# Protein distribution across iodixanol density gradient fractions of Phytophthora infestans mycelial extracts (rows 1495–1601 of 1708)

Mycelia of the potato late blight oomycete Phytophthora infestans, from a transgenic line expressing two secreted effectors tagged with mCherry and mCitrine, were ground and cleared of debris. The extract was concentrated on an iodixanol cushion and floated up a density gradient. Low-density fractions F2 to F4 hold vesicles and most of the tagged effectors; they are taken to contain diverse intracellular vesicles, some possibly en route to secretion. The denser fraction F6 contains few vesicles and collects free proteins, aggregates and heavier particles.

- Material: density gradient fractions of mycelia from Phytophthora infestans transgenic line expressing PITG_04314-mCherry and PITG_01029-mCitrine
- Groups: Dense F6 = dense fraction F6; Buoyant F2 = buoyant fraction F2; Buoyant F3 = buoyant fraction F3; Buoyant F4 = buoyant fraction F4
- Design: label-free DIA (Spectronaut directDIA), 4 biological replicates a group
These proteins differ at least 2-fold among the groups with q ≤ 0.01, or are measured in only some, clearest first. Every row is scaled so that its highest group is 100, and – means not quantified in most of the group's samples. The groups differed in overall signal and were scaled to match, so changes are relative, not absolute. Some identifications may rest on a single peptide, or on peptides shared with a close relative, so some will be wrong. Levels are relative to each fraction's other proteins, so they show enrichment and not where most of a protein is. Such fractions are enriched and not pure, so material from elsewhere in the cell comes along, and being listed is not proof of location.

- bystin (PITG_00410)	Dense F6 = 100, Buoyant F2 = 27, Buoyant F3 = 37, Buoyant F4 = 38
- GMP synthase (PITG_19656)	Dense F6 = 64, Buoyant F2 = 100, Buoyant F3 = 50, Buoyant F4 = 36
- conserved hypothetical protein (PITG_14973)	Dense F6 = 100, Buoyant F2 = 24, Buoyant F3 = 47, Buoyant F4 = 61
- TFIIH basal transcription factor complex helicase subunit (PITG_15696)	Dense F6 = 100, Buoyant F2 = 23, Buoyant F3 = 34, Buoyant F4 = 42
- aspartyl/glutamyl-tRNA(Asn/Gln) amidotransferase subunit B (PITG_07062)	Dense F6 = 100, Buoyant F2 = 27, Buoyant F3 = 34, Buoyant F4 = 35
- ATP-dependent Clp protease ATP-binding subunit clpX (PITG_02162)	Dense F6 = 100, Buoyant F2 = 29, Buoyant F3 = 38, Buoyant F4 = 42
- conserved hypothetical protein (PITG_13841)	Dense F6 = 100, Buoyant F2 = 34, Buoyant F3 = 26, Buoyant F4 = 22
- conserved hypothetical protein (PITG_01031)	Dense F6 = 100, Buoyant F2 = 26, Buoyant F3 = 38, Buoyant F4 = 43
- conserved hypothetical protein (PITG_20249)	Dense F6 = 100, Buoyant F2 = 24, Buoyant F3 = 30, Buoyant F4 = 28
- glutathione peroxidase 1 (PITG_18311)	Dense F6 = 29, Buoyant F2 = 100, Buoyant F3 = 52, Buoyant F4 = 35
- conserved hypothetical protein (PITG_01755)	Dense F6 = 29, Buoyant F2 = 100, Buoyant F3 = 55, Buoyant F4 = 54
- clathrin heavy chain (PITG_02022)	Dense F6 = 100, Buoyant F2 = 39, Buoyant F3 = 38, Buoyant F4 = 38
- 1-(5-phosphoribosyl)-5- (PITG_14634)	Dense F6 = 24, Buoyant F2 = 100, Buoyant F3 = 51, Buoyant F4 = 52
- conserved hypothetical protein (PITG_10087)	Dense F6 = 35, Buoyant F2 = 68, Buoyant F3 = 73, Buoyant F4 = 100
- conserved hypothetical protein (PITG_00705)	Dense F6 = 100, Buoyant F2 = 33, Buoyant F3 = 33, Buoyant F4 = 56
- conserved hypothetical protein (PITG_08584)	Dense F6 = 100, Buoyant F2 = 34, Buoyant F3 = 37, Buoyant F4 = 42
- conserved hypothetical protein (PITG_05411)	Dense F6 = 100, Buoyant F2 = 28, Buoyant F3 = 28, Buoyant F4 = 50
- serine/threonine-protein phosphatase 5 (PITG_03608)	Dense F6 = 100, Buoyant F2 = 59, Buoyant F3 = 37, Buoyant F4 = 33
- peroxiredoxin-2 (PITG_15492)	Dense F6 = 100, Buoyant F2 = 93, Buoyant F3 = 53, Buoyant F4 = 33
- ferredoxin-dependent glutamate synthase, putative (PITG_12037)	Dense F6 = 100, Buoyant F2 = 34, Buoyant F3 = 42, Buoyant F4 = 44
- cyclin-dependent kinase, putative (PITG_07995)	Dense F6 = 100, Buoyant F2 = 24, Buoyant F3 = 24, Buoyant F4 = 39
- H/ACA ribonucleoprotein complex subunit, putative (PITG_15652)	Dense F6 = 29, Buoyant F2 = 84, Buoyant F3 = 100, Buoyant F4 = 99
- conserved hypothetical protein (PITG_06285)	Dense F6 = 27, Buoyant F2 = 100, Buoyant F3 = 53, Buoyant F4 = 46
- conserved hypothetical protein (PITG_00216)	Dense F6 = 100, Buoyant F2 = 31, Buoyant F3 = 42, Buoyant F4 = 47
- ribose-phosphate pyrophosphokinase (PITG_09817)	Dense F6 = 37, Buoyant F2 = 97, Buoyant F3 = 100, Buoyant F4 = 89
- conserved hypothetical protein (PITG_11369)	Dense F6 = 100, Buoyant F2 = 26, Buoyant F3 = 33, Buoyant F4 = 33
- conserved hypothetical protein (PITG_10487)	Dense F6 = 85, Buoyant F2 = 37, Buoyant F3 = 25, Buoyant F4 = 100
- cellulose binding elicitor lectin (CBEL), putative (PITG_03639)	Dense F6 = 32, Buoyant F2 = 65, Buoyant F3 = 89, Buoyant F4 = 100
- casein kinase I, putative (PITG_07809)	Dense F6 = 100, Buoyant F2 = 34, Buoyant F3 = 38, Buoyant F4 = 53
- conserved hypothetical protein (PITG_04002)	Dense F6 = 100, Buoyant F2 = 25, Buoyant F3 = 34, Buoyant F4 = 44
- glutathione peroxidase 2 (PITG_02192)	Dense F6 = 100, Buoyant F2 = 36, Buoyant F3 = 32, Buoyant F4 = 30
- conserved hypothetical protein (PITG_00212)	Dense F6 = 31, Buoyant F2 = 39, Buoyant F3 = 62, Buoyant F4 = 100
- conserved hypothetical protein (PITG_11012)	Dense F6 = 31, Buoyant F2 = 100, Buoyant F3 = 64, Buoyant F4 = 65
- delta-aminolevulinic acid dehydratase, putative (PITG_13832)	Dense F6 = 85, Buoyant F2 = 100, Buoyant F3 = 44, Buoyant F4 = 29
- L-threonine 3-dehydrogenase, putative (PITG_05140)	Dense F6 = 100, Buoyant F2 = 36, Buoyant F3 = 43, Buoyant F4 = 44
- isocitrate lyase (PITG_07027)	Dense F6 = 30, Buoyant F2 = 53, Buoyant F3 = 64, Buoyant F4 = 100
- cyclin-dependent kinase, putative (PITG_06708)	Dense F6 = 100, Buoyant F2 = 28, Buoyant F3 = 39, Buoyant F4 = 41
- Crinkler (CRN) family protein (PITG_05049)	Dense F6 = 100, Buoyant F2 = 80, Buoyant F3 = 43, Buoyant F4 = 27
- D-isomer specific 2-hydroxyacid dehydrogenase, putative (PITG_01408)	Dense F6 = 42, Buoyant F2 = 100, Buoyant F3 = 63, Buoyant F4 = 38
- choline/Carnitine O-acyltransferase, putative (PITG_10052)	Dense F6 = 100, Buoyant F2 = 31, Buoyant F3 = 36, Buoyant F4 = 76
- conserved hypothetical protein (PITG_18641)	Dense F6 = 30, Buoyant F2 = 81, Buoyant F3 = 74, Buoyant F4 = 100
- calcium/calmodulin-dependent protein kinase kinase, putative (PITG_17359)	Dense F6 = 28, Buoyant F2 = 100, Buoyant F3 = 74, Buoyant F4 = 51
- hydroxymethylglutaryl-CoA lyase, mitochondrial precursor (PITG_00747)	Dense F6 = 29, Buoyant F2 = 100, Buoyant F3 = 73, Buoyant F4 = 53
- conserved hypothetical protein (PITG_09439)	Dense F6 = 100, Buoyant F2 = 36, Buoyant F3 = 30, Buoyant F4 = 30
- U3 small nucleolar RNA-associated protein, putative (PITG_01019)	Dense F6 = 100, Buoyant F2 = 23, Buoyant F3 = 30, Buoyant F4 = 38
- peptide deformylase, putative (PITG_11468)	Dense F6 = 100, Buoyant F2 = 28, Buoyant F3 = 27, Buoyant F4 = 35
- hybrid signal transduction histidine kinase, putative (PITG_13826)	Dense F6 = 100, Buoyant F2 = 41, Buoyant F3 = 43, Buoyant F4 = 59
- transmembrane protein, putative (PITG_05408)	Dense F6 = 100, Buoyant F2 = 31, Buoyant F3 = 34, Buoyant F4 = 36
- UDP-N-acetylhexosamine pyrophosphorylase, putative (PITG_03027)	Dense F6 = 36, Buoyant F2 = 100, Buoyant F3 = 50, Buoyant F4 = 33
- ubiquitin-specific protease, putative (PITG_19472)	Dense F6 = 100, Buoyant F2 = 73, Buoyant F3 = 36, Buoyant F4 = 29
- tyrosine aminotransferase, putative (PITG_03427)	Dense F6 = 66, Buoyant F2 = 100, Buoyant F3 = 44, Buoyant F4 = 34
- conserved hypothetical protein (PITG_01719)	Dense F6 = 100, Buoyant F2 = 91, Buoyant F3 = 45, Buoyant F4 = 39
- inositol monophosphatase, putative (PITG_09566)	Dense F6 = 30, Buoyant F2 = 100, Buoyant F3 = 52, Buoyant F4 = 44
- conserved hypothetical protein (PITG_09414)	Dense F6 = 100, Buoyant F2 = 49, Buoyant F3 = 28, Buoyant F4 = 25
- CBL-interacting serine/threonine-protein kinase, putative (PITG_21395)	Dense F6 = 38, Buoyant F2 = 100, Buoyant F3 = 60, Buoyant F4 = 41
- conserved hypothetical protein (PITG_01923)	Dense F6 = 100, Buoyant F2 = 30, Buoyant F3 = 40, Buoyant F4 = 47
- conserved hypothetical protein (PITG_16490)	Dense F6 = 26, Buoyant F2 = 59, Buoyant F3 = 59, Buoyant F4 = 100
- hsp90-like protein (PITG_08711)	Dense F6 = 37, Buoyant F2 = 100, Buoyant F3 = 63, Buoyant F4 = 45
- trifunctional enzyme subunit alpha, putative (PITG_06693)	Dense F6 = 34, Buoyant F2 = 87, Buoyant F3 = 93, Buoyant F4 = 100
- conserved hypothetical protein (PITG_09139)	Dense F6 = 100, Buoyant F2 = 39, Buoyant F3 = 27, Buoyant F4 = 40
- conserved hypothetical protein (PITG_07703)	Dense F6 = 100, Buoyant F2 = 24, Buoyant F3 = 29, Buoyant F4 = 43
- conserved hypothetical protein (PITG_02732)	Dense F6 = 100, Buoyant F2 = 28, Buoyant F3 = 39, Buoyant F4 = 43
- conserved hypothetical protein (PITG_01144)	Dense F6 = 100, Buoyant F2 = 57, Buoyant F3 = 29, Buoyant F4 = 31
- DNA ligase, putative (PITG_04709)	Dense F6 = 100, Buoyant F2 = 34, Buoyant F3 = 34, Buoyant F4 = 45
- triosephosphate isomerase/glyceraldehyde-3-phosphate dehydrogenase, putative (PITG_16047)	Dense F6 = 100, Buoyant F2 = 31, Buoyant F3 = 36, Buoyant F4 = 37
- serine/threonine protein kinase (PITG_17333)	Dense F6 = 29, Buoyant F2 = 69, Buoyant F3 = 90, Buoyant F4 = 100
- carbon-nitrogen hydrolase, putative (PITG_05539)	Dense F6 = 48, Buoyant F2 = 100, Buoyant F3 = 40, Buoyant F4 = 32
- splicing factor U2af large subunit, putative (PITG_01867)	Dense F6 = 28, Buoyant F2 = 69, Buoyant F3 = 75, Buoyant F4 = 100
- conserved hypothetical protein (PITG_08919)	Dense F6 = 44, Buoyant F2 = 76, Buoyant F3 = 98, Buoyant F4 = 100
- CUG-BP- and ETR-3-like factor, putative (PITG_14066)	Dense F6 = 100, Buoyant F2 = 34, Buoyant F3 = 27, Buoyant F4 = 34
- conserved hypothetical protein (PITG_10954)	Dense F6 = 100, Buoyant F2 = 91, Buoyant F3 = 28, Buoyant F4 = 47
- conserved hypothetical protein (PITG_01683)	Dense F6 = 29, Buoyant F2 = 64, Buoyant F3 = 100, Buoyant F4 = 89
- serine hydroxymethyltransferase, mitochondrial precursor (PITG_06427)	Dense F6 = 100, Buoyant F2 = 37, Buoyant F3 = 55, Buoyant F4 = 67
- 2,3-bisphosphoglycerate-independent phosphoglycerate mutase, putative (PITG_03792)	Dense F6 = 28, Buoyant F2 = 100, Buoyant F3 = 50, Buoyant F4 = 29
- N-acetyltransferase 10 (PITG_19671)	Dense F6 = 100, Buoyant F2 = 28, Buoyant F3 = 34, Buoyant F4 = 45
- guanine deaminase, putative (PITG_05263)	Dense F6 = 36, Buoyant F2 = 100, Buoyant F3 = 37, Buoyant F4 = 33
- leukocyte receptor cluster member 8 (PITG_01770)	Dense F6 = 100, Buoyant F2 = 35, Buoyant F3 = 47, Buoyant F4 = 73
- T-complex protein 1 subunit epsilon (PITG_06320)	Dense F6 = 74, Buoyant F2 = 100, Buoyant F3 = 58, Buoyant F4 = 34
- calcium/calmodulin-dependent protein kinase II (PITG_17778)	Dense F6 = 35, Buoyant F2 = 100, Buoyant F3 = 57, Buoyant F4 = 57
- tryptophan synthase, putative (PITG_00221)	Dense F6 = 29, Buoyant F2 = 100, Buoyant F3 = 43, Buoyant F4 = 32
- glutamyl-tRNA synthetase, putative (PITG_05649)	Dense F6 = 100, Buoyant F2 = 27, Buoyant F3 = 43, Buoyant F4 = 62
- conserved hypothetical protein (PITG_01682)	Dense F6 = 100, Buoyant F2 = 32, Buoyant F3 = 39, Buoyant F4 = 46
- conserved hypothetical protein (PITG_02001)	Dense F6 = 33, Buoyant F2 = 100, Buoyant F3 = 52, Buoyant F4 = 37
- lysosomal Pro-X carboxypeptidase, putative (PITG_12259)	Dense F6 = 36, Buoyant F2 = 100, Buoyant F3 = 79, Buoyant F4 = 81
- U1 small nuclear ribonucleoprotein A (PITG_05006)	Dense F6 = 100, Buoyant F2 = 42, Buoyant F3 = 47, Buoyant F4 = 64
- BCCIP family protein (PITG_10018)	Dense F6 = 100, Buoyant F2 = 66, Buoyant F3 = 42, Buoyant F4 = 27
- DEAD/DEAH box RNA helicase, putative (PITG_03675)	Dense F6 = 100, Buoyant F2 = 34, Buoyant F3 = 32, Buoyant F4 = 56
- phosphatidyl inositol kinase (PIK-A) (PITG_12326)	Dense F6 = 84, Buoyant F2 = 100, Buoyant F3 = 44, Buoyant F4 = 36
- cysteine synthase (PITG_12725)	Dense F6 = 61, Buoyant F2 = 100, Buoyant F3 = 35, Buoyant F4 = 28
- conserved hypothetical protein (PITG_12498)	Dense F6 = 49, Buoyant F2 = 100, Buoyant F3 = 63, Buoyant F4 = 37
- ATP-dependent RNA helicase DHX8 (PITG_02482)	Dense F6 = 100, Buoyant F2 = 31, Buoyant F3 = 35, Buoyant F4 = 53
- conserved hypothetical protein (PITG_03903)	Dense F6 = 100, Buoyant F2 = 37, Buoyant F3 = 41, Buoyant F4 = 30
- mitogen-activated protein kinase, putative (PITG_00254)	Dense F6 = 100, Buoyant F2 = 34, Buoyant F3 = 36, Buoyant F4 = 34
- translation initiation factor eIF-2B subunit epsilon, putative (PITG_09932)	Dense F6 = 100, Buoyant F2 = 73, Buoyant F3 = 56, Buoyant F4 = 31
- conserved hypothetical protein (PITG_08810)	Dense F6 = 36, Buoyant F2 = 100, Buoyant F3 = 53, Buoyant F4 = 39
- ribosomal RNA processing protein 1 (PITG_10725)	Dense F6 = 100, Buoyant F2 = 32, Buoyant F3 = 38, Buoyant F4 = 45
- autophagocytosis associated protein, putative (PITG_12575)	Dense F6 = 41, Buoyant F2 = 100, Buoyant F3 = 69, Buoyant F4 = 52
- conserved hypothetical protein (PITG_06075)	Dense F6 = 35, Buoyant F2 = 57, Buoyant F3 = 72, Buoyant F4 = 100
- conserved hypothetical protein (PITG_22958)	Dense F6 = 39, Buoyant F2 = 100, Buoyant F3 = 62, Buoyant F4 = 37
- polycomb protein, putative (PITG_05508)	Dense F6 = 100, Buoyant F2 = 38, Buoyant F3 = 36, Buoyant F4 = 48
- cystathionine beta-synthase (PITG_13262)	Dense F6 = 73, Buoyant F2 = 100, Buoyant F3 = 48, Buoyant F4 = 42
- conserved hypothetical protein (PITG_15046)	Dense F6 = 61, Buoyant F2 = 100, Buoyant F3 = 48, Buoyant F4 = 33
- fatty-acid-CoA ligase, putative (PITG_11489)	Dense F6 = 100, Buoyant F2 = 35, Buoyant F3 = 51, Buoyant F4 = 87
- conserved hypothetical protein (PITG_17068)	Dense F6 = 39, Buoyant F2 = 62, Buoyant F3 = 100, Buoyant F4 = 78
- choline/ethanolamine kinase, putative (PITG_17003)	Dense F6 = 43, Buoyant F2 = 100, Buoyant F3 = 57, Buoyant F4 = 35
- conserved hypothetical protein (PITG_16732)	Dense F6 = 33, Buoyant F2 = 100, Buoyant F3 = 56, Buoyant F4 = 34
- phosphoserine phosphatase (PITG_00166)	Dense F6 = 32, Buoyant F2 = 60, Buoyant F3 = 100, Buoyant F4 = 74